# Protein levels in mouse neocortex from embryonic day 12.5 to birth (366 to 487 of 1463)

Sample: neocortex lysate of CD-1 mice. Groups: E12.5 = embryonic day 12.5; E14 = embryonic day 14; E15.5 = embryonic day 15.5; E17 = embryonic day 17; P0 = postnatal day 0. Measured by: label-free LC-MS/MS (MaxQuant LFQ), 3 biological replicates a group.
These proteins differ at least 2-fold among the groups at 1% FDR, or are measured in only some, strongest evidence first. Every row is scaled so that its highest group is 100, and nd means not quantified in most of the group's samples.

* Pole, DNA polymerase epsilon catalytic subunit A [E12.5 = 100, E14 = 59, E15.5 = 18, E17 = 12, P0 = nd]
* Mycbp2, E3 ubiquitin-protein ligase MYCBP2 [E12.5 = 30, E14 = 28, E15.5 = 54, E17 = 74, P0 = 100]
* Frmd4a, FERM domain-containing protein 4A [E12.5 = 24, E14 = 30, E15.5 = 41, E17 = 61, P0 = 100]
* Abat, 4-aminobutyrate aminotransferase, mitochondrial [E12.5 = 18, E14 = 14, E15.5 = 61, E17 = 85, P0 = 100]
* Stag2, Cohesin subunit SA-2 [E12.5 = 100, E14 = 60, E15.5 = 48, E17 = 50, P0 = 20]
* Relch, RAB11-binding protein RELCH [E12.5 = 27, E14 = 26, E15.5 = 74, E17 = 96, P0 = 100]
* Rogdi, Protein rogdi homolog [E12.5 = 19, E14 = 46, E15.5 = 65, E17 = 73, P0 = 100]
* Ss18l1, Calcium-responsive transactivator [E12.5 = 18, E14 = 27, E15.5 = 75, E17 = 75, P0 = 100]
* Sarm1, NAD(+) hydrolase SARM1 [E12.5 = 31, E14 = 47, E15.5 = 93, E17 = 86, P0 = 100]
* Neo1, Neogenin [E12.5 = 29, E14 = 32, E15.5 = 60, E17 = 69, P0 = 100]
* Khdrbs3, KH domain-containing, RNA-binding, signal transduction-associated protein 3 [E12.5 = 21, E14 = 23, E15.5 = 44, E17 = 39, P0 = 100]
* Skic2, Superkiller complex protein 2 [E12.5 = 100, E14 = 90, E15.5 = 82, E17 = 76, P0 = 20]
* Dnmt1, DNA (cytosine-5)-methyltransferase 1 [E12.5 = 100, E14 = 60, E15.5 = 31, E17 = 42, P0 = 20]
* Fbxw9, F-box/WD repeat-containing protein 9 [E12.5 = 21, E14 = 23, E15.5 = 54, E17 = 40, P0 = 100]
* Anxa2, Annexin A2 [E12.5 = 76, E14 = 100, E15.5 = 23, E17 = 18, P0 = 15]
* Osbpl6, Oxysterol-binding protein-related protein 6 [E12.5 = 26, E14 = 32, E15.5 = 43, E17 = 66, P0 = 100]
* Agap1, Arf-GAP with GTPase, ANK repeat and PH domain-containing protein 1 [E12.5 = 29, E14 = 28, E15.5 = 62, E17 = 65, P0 = 100]
* Fgb, Fibrinogen beta chain [E12.5 = 41, E14 = 45, E15.5 = 31, E17 = 29, P0 = 100]
* Sh3kbp1, SH3 domain-containing kinase-binding protein 1 [E12.5 = 25, E14 = 40, E15.5 = 65, E17 = 100, P0 = 79]
* Ide, Insulin-degrading enzyme [E12.5 = 100, E14 = 86, E15.5 = 41, E17 = 35, P0 = 27]
* Brsk1, Serine/threonine-protein kinase BRSK1 [E12.5 = 27, E14 = 22, E15.5 = 73, E17 = 89, P0 = 100]
* Igf2bp3, Insulin-like growth factor 2 mRNA-binding protein 3 [E12.5 = 95, E14 = 100, E15.5 = 59, E17 = 49, P0 = 32]
* Acox1, Peroxisomal acyl-coenzyme A oxidase 1 [E12.5 = 23, E14 = 48, E15.5 = 74, E17 = 54, P0 = 100]
* Txlna, Alpha-taxilin [E12.5 = 100, E14 = 93, E15.5 = 49, E17 = 44, P0 = 27]
* Rcn3, Reticulocalbin-3 [E12.5 = 99, E14 = 100, E15.5 = 64, E17 = 30, P0 = 21]
* Celf4, CUGBP Elav-like family member 4 [E12.5 = 20, E14 = 31, E15.5 = 55, E17 = 53, P0 = 100]
* Nasp, Nuclear autoantigenic sperm protein [E12.5 = 100, E14 = 91, E15.5 = 51, E17 = 47, P0 = 33]
* Lhpp, Phospholysine phosphohistidine inorganic pyrophosphate phosphatase [E12.5 = 22, E14 = 11, E15.5 = 53, E17 = 67, P0 = 100]
* Rbbp7, Histone-binding protein RBBP7 [E12.5 = 100, E14 = 63, E15.5 = 32, E17 = 28, P0 = 21]
* Cyth2, Cytohesin-2 [E12.5 = 28, E14 = 27, E15.5 = 61, E17 = 59, P0 = 100]
* Glrx, Glutaredoxin-1 [E12.5 = 24, E14 = 24, E15.5 = 50, E17 = 44, P0 = 100]
* Ntrk2, BDNF/NT-3 growth factors receptor [E12.5 = nd, E14 = nd, E15.5 = 19, E17 = 40, P0 = 100]
* Cul7, Cullin-7 [E12.5 = 100, E14 = 64, E15.5 = 19, E17 = 29, P0 = 24]
* Clic1, Chloride intracellular channel protein 1 [E12.5 = 96, E14 = 100, E15.5 = 71, E17 = 50, P0 = 33]
* Tppp, Tubulin polymerization-promoting protein [E12.5 = nd, E14 = 18, E15.5 = 36, E17 = 51, P0 = 100]
* Gdap1l1, Ganglioside-induced differentiation-associated protein 1-like 1 [E12.5 = 23, E14 = 28, E15.5 = 84, E17 = 96, P0 = 100]
* Spc24, Kinetochore protein Spc24 [E12.5 = 100, E14 = 77, E15.5 = 24, E17 = 21, P0 = nd]
* Tmem35a, Novel acetylcholine receptor chaperone [E12.5 = 18, E14 = 23, E15.5 = 75, E17 = 81, P0 = 100]
* Kif3b, Kinesin-like protein KIF3B [E12.5 = 23, E14 = 25, E15.5 = 47, E17 = 48, P0 = 100]
* Hmgb2, High mobility group protein B2 [E12.5 = 88, E14 = 100, E15.5 = 73, E17 = 68, P0 = 18]
* Nenf, Neudesin [E12.5 = 28, E14 = 30, E15.5 = 66, E17 = 71, P0 = 100]
* Dclk2, Serine/threonine-protein kinase DCLK2 [E12.5 = 24, E14 = 39, E15.5 = 71, E17 = 89, P0 = 100]
* Rab10, Ras-related protein Rab-10 [E12.5 = 23, E14 = 29, E15.5 = 51, E17 = 47, P0 = 100]
* Shmt2, Serine hydroxymethyltransferase, mitochondrial [E12.5 = 97, E14 = 100, E15.5 = 61, E17 = 50, P0 = 30]
* Pitpnc1, Cytoplasmic phosphatidylinositol transfer protein 1 [E12.5 = 27, E14 = 33, E15.5 = 69, E17 = 85, P0 = 100]
* Prkacb, cAMP-dependent protein kinase catalytic subunit beta [E12.5 = 23, E14 = 31, E15.5 = 44, E17 = 66, P0 = 100]
* Cep131, Centrosomal protein of 131 kDa [E12.5 = 100, E14 = 79, E15.5 = 47, E17 = 48, P0 = 27]
* Bdh1, D-beta-hydroxybutyrate dehydrogenase, mitochondrial [E12.5 = 27, E14 = 34, E15.5 = 83, E17 = 100, P0 = 75]
* Dnajc7, DnaJ homolog subfamily C member 7 [E12.5 = 87, E14 = 100, E15.5 = 49, E17 = 69, P0 = 20]
* Ptgds, Prostaglandin-H2 D-isomerase [E12.5 = nd, E14 = nd, E15.5 = 21, E17 = 26, P0 = 100]
* Islr2, Immunoglobulin superfamily containing leucine-rich repeat protein 2 [E12.5 = 35, E14 = 57, E15.5 = 100, E17 = 96, P0 = 94]
* Rdh11, Retinol dehydrogenase 11 [E12.5 = 42, E14 = 29, E15.5 = 56, E17 = 56, P0 = 100]
* Dnajc9, DnaJ homolog subfamily C member 9 [E12.5 = 98, E14 = 100, E15.5 = 51, E17 = 42, P0 = 26]
* Tacc3, Transforming acidic coiled-coil-containing protein 3 [E12.5 = 100, E14 = 62, E15.5 = 28, E17 = 22, P0 = nd]
* Vamp2, Vesicle-associated membrane protein 2 [E12.5 = 31, E14 = 30, E15.5 = 63, E17 = 69, P0 = 100]
* Knstrn, Small kinetochore-associated protein [E12.5 = 100, E14 = 61, E15.5 = 18, E17 = 20, P0 = nd]
* Ltn1, E3 ubiquitin-protein ligase listerin [E12.5 = 100, E14 = 85, E15.5 = 41, E17 = 50, P0 = 15]
* Comtd1, Catechol O-methyltransferase domain-containing protein 1 [E12.5 = 18, E14 = 12, E15.5 = 22, E17 = 31, P0 = 100]
* Pzp, Pregnancy zone protein [E12.5 = nd, E14 = nd, E15.5 = nd, E17 = 20, P0 = 100]
* Chmp2a, Charged multivesicular body protein 2a [E12.5 = 25, E14 = 16, E15.5 = 35, E17 = 41, P0 = 100]
* Sptan1, Spectrin alpha chain, non-erythrocytic 1 [E12.5 = 35, E14 = 45, E15.5 = 56, E17 = 69, P0 = 100]
* Chd5, Chromodomain-helicase-DNA-binding protein 5 [E12.5 = nd, E14 = nd, E15.5 = 18, E17 = 22, P0 = 100]
* Acsl1, Long-chain-fatty-acid--CoA ligase 1 [E12.5 = 33, E14 = 29, E15.5 = 31, E17 = 36, P0 = 100]
* Lgalsl, Galectin-related protein [E12.5 = 30, E14 = 40, E15.5 = 71, E17 = 77, P0 = 100]
* Snca, Alpha-synuclein [E12.5 = 22, E14 = 28, E15.5 = 35, E17 = 36, P0 = 100]
* Gdi1, Rab GDP dissociation inhibitor alpha [E12.5 = 29, E14 = 44, E15.5 = 74, E17 = 77, P0 = 100]
* Osbpl8, Oxysterol-binding protein-related protein 8 [E12.5 = 32, E14 = 42, E15.5 = 89, E17 = 100, P0 = 100]
* Gins2, DNA replication complex GINS protein PSF2 [E12.5 = 100, E14 = 99, E15.5 = 61, E17 = 44, P0 = 21]
* Tjp2, Tight junction protein 2 [E12.5 = 100, E14 = 83, E15.5 = 45, E17 = 38, P0 = 33]
* Tceal5, Transcription elongation factor A protein-like 5 [E12.5 = 28, E14 = 32, E15.5 = 59, E17 = 66, P0 = 100]
* Syt7, Synaptotagmin-7 [E12.5 = 22, E14 = 27, E15.5 = 66, E17 = 82, P0 = 100]
* Prune1, Exopolyphosphatase PRUNE1 [E12.5 = 34, E14 = 38, E15.5 = 57, E17 = 70, P0 = 100]
* Plcl2, Inactive phospholipase C-like protein 2 [E12.5 = 27, E14 = 38, E15.5 = 63, E17 = 76, P0 = 100]
* Wdhd1, WD repeat and HMG-box DNA-binding protein 1 [E12.5 = 100, E14 = 66, E15.5 = 15, E17 = 16, P0 = 26]
* Enc1, Ectoderm-neural cortex protein 1 [E12.5 = 25, E14 = 41, E15.5 = 67, E17 = 84, P0 = 100]
* Nrcam, Neuronal cell adhesion molecule [E12.5 = 27, E14 = 40, E15.5 = 87, E17 = 81, P0 = 100]
* Bub1b, Mitotic checkpoint serine/threonine-protein kinase BUB1 beta [E12.5 = 100, E14 = 57, E15.5 = 23, E17 = 38, P0 = nd]
* Atp6v0d1, V-type proton ATPase subunit d 1 [E12.5 = 26, E14 = 28, E15.5 = 46, E17 = 48, P0 = 100]
* Myh9, Myosin-9 [E12.5 = 98, E14 = 100, E15.5 = 52, E17 = 47, P0 = 38]
* Rfc3, Replication factor C subunit 3 [E12.5 = 100, E14 = 78, E15.5 = 36, E17 = 28, P0 = nd]
* Rlbp1, Retinaldehyde-binding protein 1 [E12.5 = 33, E14 = 46, E15.5 = 70, E17 = 72, P0 = 100]
* Prim1, DNA primase small subunit [E12.5 = 100, E14 = 82, E15.5 = 39, E17 = 27, P0 = nd]
* Plxna2, Plexin-A2 [E12.5 = 32, E14 = 42, E15.5 = 83, E17 = 87, P0 = 100]
* Gdap1, Ganglioside-induced differentiation-associated protein 1 [E12.5 = nd, E14 = 26, E15.5 = 50, E17 = 64, P0 = 100]
* Afp, Alpha-fetoprotein [E12.5 = 100, E14 = 79, E15.5 = 33, E17 = 42, P0 = 28]
* Rab3a, Ras-related protein Rab-3A [E12.5 = 29, E14 = 44, E15.5 = 70, E17 = 80, P0 = 100]
* Irgq, Immunity-related GTPase family Q protein [E12.5 = 31, E14 = 42, E15.5 = 55, E17 = 71, P0 = 100]
* Ptprd, Receptor-type tyrosine-protein phosphatase delta [E12.5 = 24, E14 = 30, E15.5 = 53, E17 = 61, P0 = 100]
* Cadm3, Cell adhesion molecule 3 [E12.5 = 23, E14 = 19, E15.5 = 51, E17 = 52, P0 = 100]
* Rfc5, Replication factor C subunit 5 [E12.5 = 100, E14 = 61, E15.5 = 34, E17 = 27, P0 = 16]
* Zw10, Centromere/kinetochore protein zw10 homolog [E12.5 = 100, E14 = 87, E15.5 = 45, E17 = 45, P0 = 23]
* Ids, Iduronate 2-sulfatase [E12.5 = nd, E14 = 26, E15.5 = 48, E17 = 58, P0 = 100]
* Cmas, N-acylneuraminate cytidylyltransferase [E12.5 = 18, E14 = 27, E15.5 = 39, E17 = 53, P0 = 100]
* Hecw1, E3 ubiquitin-protein ligase HECW1 [E12.5 = 27, E14 = 22, E15.5 = 75, E17 = 89, P0 = 100]
* Jmy, Junction-mediating and -regulatory protein [E12.5 = 38, E14 = 30, E15.5 = 57, E17 = 68, P0 = 100]
* Acsbg1, Long-chain-fatty-acid--CoA ligase ACSBG1 [E12.5 = 18, E14 = 16, E15.5 = 27, E17 = 29, P0 = 100]
* Ezh2, Histone-lysine N-methyltransferase EZH2 [E12.5 = 96, E14 = 100, E15.5 = 54, E17 = 55, P0 = 25]
* Cep170, Centrosomal protein of 170 kDa [E12.5 = 35, E14 = 50, E15.5 = 76, E17 = 89, P0 = 100]
* Smarca2, SWI/SNF-related matrix-associated actin-dependent regulator of chromatin subfamily A member 2 [E12.5 = 24, E14 = 17, E15.5 = 71, E17 = 76, P0 = 100]
* Camk2a, Calcium/calmodulin-dependent protein kinase type II subunit alpha [E12.5 = 25, E14 = 18, E15.5 = 28, E17 = 43, P0 = 100]
* Tk1, Thymidine kinase, cytosolic [E12.5 = 100, E14 = 99, E15.5 = 20, E17 = nd, P0 = nd]
* Idh1, Isocitrate dehydrogenase [NADP] cytoplasmic [E12.5 = 39, E14 = 47, E15.5 = 72, E17 = 83, P0 = 100]
* Atl1, Atlastin-1 [E12.5 = 27, E14 = 24, E15.5 = 86, E17 = 96, P0 = 100]
* Cracd, Capping protein-inhibiting regulator of actin dynamics [E12.5 = 28, E14 = 39, E15.5 = 78, E17 = 68, P0 = 100]
* Fkbp4, Peptidyl-prolyl cis-trans isomerase FKBP4 [E12.5 = 100, E14 = 84, E15.5 = 59, E17 = 58, P0 = 36]
* Rtn4, Reticulon-4 [E12.5 = 33, E14 = 48, E15.5 = 68, E17 = 79, P0 = 100]
* Uchl1, Ubiquitin carboxyl-terminal hydrolase isozyme L1 [E12.5 = 19, E14 = 28, E15.5 = 55, E17 = 61, P0 = 100]
* Samd14, Sterile alpha motif domain-containing protein 14 [E12.5 = 32, E14 = 38, E15.5 = 73, E17 = 84, P0 = 100]
* Lamc1, Laminin subunit gamma-1 [E12.5 = 86, E14 = 100, E15.5 = 42, E17 = 33, P0 = 30]
* Gpc2, Glypican-2 [E12.5 = 33, E14 = 45, E15.5 = 78, E17 = 100, P0 = 81]
* Obsl1, Obscurin-like protein 1 [E12.5 = 100, E14 = 50, E15.5 = 20, E17 = 17, P0 = 16]
* Kif2c, Kinesin-like protein KIF2C [E12.5 = 100, E14 = 59, E15.5 = 24, E17 = 27, P0 = nd]
* Palld, Palladin [E12.5 = 100, E14 = 82, E15.5 = 36, E17 = 30, P0 = nd]
* Chaf1a, Chromatin assembly factor 1 subunit A [E12.5 = 100, E14 = 62, E15.5 = 24, E17 = 21, P0 = nd]
* Tnr, Tenascin-R [E12.5 = nd, E14 = 9, E15.5 = 12, E17 = 23, P0 = 100]
* Cnksr2, Connector enhancer of kinase suppressor of ras 2 [E12.5 = 15, E14 = 25, E15.5 = 28, E17 = 26, P0 = 100]
* Bcr, Breakpoint cluster region protein [E12.5 = 26, E14 = 27, E15.5 = 90, E17 = 100, P0 = 58]
* Srgap2, SLIT-ROBO Rho GTPase-activating protein 2 [E12.5 = 30, E14 = 31, E15.5 = 69, E17 = 74, P0 = 100]
* Nedd4, E3 ubiquitin-protein ligase NEDD4 [E12.5 = 100, E14 = 90, E15.5 = 46, E17 = 41, P0 = 35]
* Sorbs2, Sorbin and SH3 domain-containing protein 2 [E12.5 = 82, E14 = 100, E15.5 = 100, E17 = 77, P0 = 20]
* Sfrp1, Secreted frizzled-related protein 1 [E12.5 = 100, E14 = 77, E15.5 = 32, E17 = 26, P0 = 19]
* Lsamp, Limbic system-associated membrane protein [E12.5 = nd, E14 = nd, E15.5 = 13, E17 = 35, P0 = 100]